# Proteome of human U2OS osteosarcoma cells treated with bardoxolone or the Keap1 polymerizer EL133

U2OS osteosarcoma cells were exposed for 20 hours to DMSO vehicle, bardoxolone (BDX), or EL133, and whole-cell detergent lysates were analysed. BDX is a triterpenoid that binds Keap1, the adaptor that normally targets the transcription factor Nrf2 for degradation; blocking Keap1 lets Nrf2 switch on antioxidant and detoxification genes. EL133 is a polymerization-inducing chimera (PINCH) that links two BDX-type Keap1 ligands so that they bridge separate Keap1 dimers, driving Keap1 into insoluble polymers. It was tested against an equivalent amount of BDX.

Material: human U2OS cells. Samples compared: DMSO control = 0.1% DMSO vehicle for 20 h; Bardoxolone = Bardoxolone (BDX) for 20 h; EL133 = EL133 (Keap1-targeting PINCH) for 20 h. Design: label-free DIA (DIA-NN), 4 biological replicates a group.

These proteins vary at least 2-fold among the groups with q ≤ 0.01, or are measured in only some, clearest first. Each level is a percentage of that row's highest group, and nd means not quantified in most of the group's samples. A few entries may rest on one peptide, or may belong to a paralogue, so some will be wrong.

HMOX1 – Heme oxygenase 1  DMSO control = <1, Bardoxolone = 36, EL133 = 100
EFEMP1 – EGF-containing fibulin-like extracellular matrix protein 1  DMSO control = 22, Bardoxolone = 100, EL133 = 22
COQ8B – Atypical kinase COQ8B, mitochondrial  DMSO control = 100, Bardoxolone = 75, EL133 = 29
SLC7A11 – Cystine/glutamate transporter  DMSO control = 26, Bardoxolone = 89, EL133 = 100
GCLM – Glutamate--cysteine ligase regulatory subunit  DMSO control = 34, Bardoxolone = 100, EL133 = 99
FANCI – Fanconi anemia group I protein  DMSO control = 100, Bardoxolone = 29, EL133 = 45
FANCD2 – Fanconi anemia group D2 protein  DMSO control = 100, Bardoxolone = 34, EL133 = 46
BRAT1 – Integrator complex assembly factor BRAT1  DMSO control = 100, Bardoxolone = 45, EL133 = 37
ENC1 – Ectoderm-neural cortex protein 1  DMSO control = 100, Bardoxolone = 25, EL133 = 46
SQSTM1 – Sequestosome-1  DMSO control = 32, Bardoxolone = 48, EL133 = 100
ABHD4 – (Lyso)-N-acylphosphatidylethanolamine lipase  DMSO control = 26, Bardoxolone = 51, EL133 = 100
USP3 – Ubiquitin carboxyl-terminal hydrolase 3  DMSO control = 100, Bardoxolone = 38, EL133 = 57
NCOA4 – Nuclear receptor coactivator 4  DMSO control = 27, Bardoxolone = 37, EL133 = 100
POLE – DNA polymerase epsilon catalytic subunit A  DMSO control = 100, Bardoxolone = 64, EL133 = 40
FADS2 – Acyl-CoA 6-desaturase  DMSO control = 100, Bardoxolone = 50, EL133 = 44
CYP51A1 – Lanosterol 14-alpha demethylase  DMSO control = 100, Bardoxolone = 84, EL133 = 48
DDR2 – Discoidin domain-containing receptor 2  DMSO control = 24, Bardoxolone = 100, EL133 = 57
RLF – Zinc finger protein Rlf  DMSO control = 100, Bardoxolone = 87, EL133 = 33
SRXN1 – Sulfiredoxin-1  DMSO control = 39, Bardoxolone = 82, EL133 = 100
PHLDA1 – Pleckstrin homology-like domain family A member 1  DMSO control = 100, Bardoxolone = 24, EL133 = 44
ALAS1 – 5-aminolevulinate synthase, non-specific, mitochondrial  DMSO control = 31, Bardoxolone = 54, EL133 = 100
ZSCAN31 – Zinc finger and SCAN domain-containing protein 31  DMSO control = 38, Bardoxolone = 85, EL133 = 100
CDKN1A – Cyclin-dependent kinase inhibitor 1  DMSO control = 39, Bardoxolone = 65, EL133 = 100
ALDH1L2 – Mitochondrial 10-formyltetrahydrofolate dehydrogenase  DMSO control = 71, Bardoxolone = 100, EL133 = 46
POLG – DNA polymerase subunit gamma-1  DMSO control = 100, Bardoxolone = 76, EL133 = 45
SQLE – Squalene monooxygenase  DMSO control = 56, Bardoxolone = 100, EL133 = 47
CCN3 – CCN family member 3  DMSO control = 60, Bardoxolone = 100, EL133 = 30
ORC6 – Origin recognition complex subunit 6  DMSO control = 100, Bardoxolone = 59, EL133 = 35
ALG8 – Dolichyl pyrophosphate Glc1Man9GlcNAc2 alpha-1,3-glucosyltransferase  DMSO control = 100, Bardoxolone = 40, EL133 = 86
CCND3 – G1/S-specific cyclin-D3  DMSO control = 45, Bardoxolone = 63, EL133 = 100
ARL4C – ADP-ribosylation factor-like protein 4C  DMSO control = 100, Bardoxolone = 42, EL133 = 64
ABHD2 – Monoacylglycerol lipase ABHD2  DMSO control = 24, Bardoxolone = 100, EL133 = 41
SOAT1 – Sterol O-acyltransferase 1  DMSO control = 99, Bardoxolone = 48, EL133 = 100
USP28 – Ubiquitin carboxyl-terminal hydrolase 28  DMSO control = 100, Bardoxolone = 44, EL133 = 61
NCAPD3 – Condensin-2 complex subunit D3  DMSO control = 100, Bardoxolone = 68, EL133 = 43
CDK5RAP1 – Mitochondrial tRNA methylthiotransferase CDK5RAP1  DMSO control = 100, Bardoxolone = 82, EL133 = 44
PRORP – Mitochondrial ribonuclease P catalytic subunit  DMSO control = 100, Bardoxolone = 91, EL133 = 42
IFRD1 – Interferon-related developmental regulator 1  DMSO control = 37, Bardoxolone = 84, EL133 = 100
CRYAB – Alpha-crystallin B chain  DMSO control = 49, Bardoxolone = 65, EL133 = 100
KEAP1 – Kelch-like ECH-associated protein 1  DMSO control = 78, Bardoxolone = 100, EL133 = 47
FMNL3 – Formin-like protein 3  DMSO control = 100, Bardoxolone = 51, EL133 = 46
ZFYVE27 – Protrudin  DMSO control = 92, Bardoxolone = 46, EL133 = 100
TMBIM6 – Bax inhibitor 1  DMSO control = 100, Bardoxolone = 43, EL133 = 62
FANCA – Fanconi anemia group A protein  DMSO control = 100, Bardoxolone = 25, EL133 = 30
SESN2 – Sestrin-2  DMSO control = 50, Bardoxolone = 100, EL133 = 95
UBR3 – E3 ubiquitin-protein ligase UBR3  DMSO control = 100, Bardoxolone = 80, EL133 = 43
CHCHD5 – Coiled-coil-helix-coiled-coil-helix domain-containing protein 5  DMSO control = 100, Bardoxolone = 37, EL133 = 47
GNG4 – Guanine nucleotide-binding protein G(I)/G(S)/G(O) subunit gamma-4  DMSO control = 40, Bardoxolone = 71, EL133 = 100
CYP2J2 – Cytochrome P450 2J2  DMSO control = 100, Bardoxolone = 33, EL133 = 41
KLHL25 – Kelch-like protein 25  DMSO control = 100, Bardoxolone = 45, EL133 = 43
RANBP6 – Ran-binding protein 6  DMSO control = 100, Bardoxolone = 82, EL133 = 47
SLC35E1 – Solute carrier family 35 member E1  DMSO control = 100, Bardoxolone = 48, EL133 = 89
CYP4F11 – Cytochrome P450 4F11  DMSO control = 43, Bardoxolone = 100, EL133 = 69
ARMC6 – Armadillo repeat-containing protein 6  DMSO control = 100, Bardoxolone = 75, EL133 = 49
NR2C1 – Nuclear receptor subfamily 2 group C member 1  DMSO control = 87, Bardoxolone = 100, EL133 = 43
FBXL17 – F-box/LRR-repeat protein 17  DMSO control = 100, Bardoxolone = 82, EL133 = 44
OASL – 2'-5'-oligoadenylate synthase-like protein  DMSO control = 100, Bardoxolone = 38, EL133 = 55
NCF2 – Neutrophil cytosol factor 2  DMSO control = 47, Bardoxolone = 96, EL133 = 100
RDH10 – Retinol dehydrogenase 10  DMSO control = 100, Bardoxolone = 99, EL133 = 46
TINAGL1 – Tubulointerstitial nephritis antigen-like  DMSO control = 100, Bardoxolone = 45, EL133 = 94
CRIM1 – Cysteine-rich motor neuron 1 protein  DMSO control = 35, Bardoxolone = 100, EL133 = 59
ARFGEF3 – Brefeldin A-inhibited guanine nucleotide-exchange protein 3  DMSO control = 89, Bardoxolone = 100, EL133 = 50
MLLT11 – Protein AF1q  DMSO control = 48, Bardoxolone = 79, EL133 = 100
PKMYT1 – Membrane-associated tyrosine- and threonine-specific cdc2-inhibitory kinase  DMSO control = 100, Bardoxolone = 45, EL133 = 53
ABCB1 – ATP-dependent translocase ABCB1  DMSO control = 48, Bardoxolone = 87, EL133 = 100
ETNK1 – Ethanolamine kinase 1  DMSO control = 51, Bardoxolone = 46, EL133 = 100
ZNF503 – Zinc finger protein 503  DMSO control = 100, Bardoxolone = 48, EL133 = 55
SLC7A6OS – Probable RNA polymerase II nuclear localization protein SLC7A6OS  DMSO control = 48, Bardoxolone = 63, EL133 = 100
FADS3 – Fatty acid desaturase 3  DMSO control = 100, Bardoxolone = 80, EL133 = 50
F2R – Proteinase-activated receptor 1  DMSO control = 100, Bardoxolone = 44, EL133 = 58
POC5 – Centrosomal protein POC5  DMSO control = 47, Bardoxolone = 48, EL133 = 100

Classic Nrf2 target genes rise with both compounds. HMOX1, SLC7A11, SRXN1 and SQSTM1 are highest with EL133, GCLM is about equally high with either drug, and HMOX1 is barely detected in vehicle-treated cells. Fanconi anaemia proteins FANCI and FANCD2 and the replication proteins POLE and ORC6 are highest in vehicle-treated cells, while the cell-cycle inhibitor CDKN1A is highest with EL133, consistent with slower proliferation under treatment.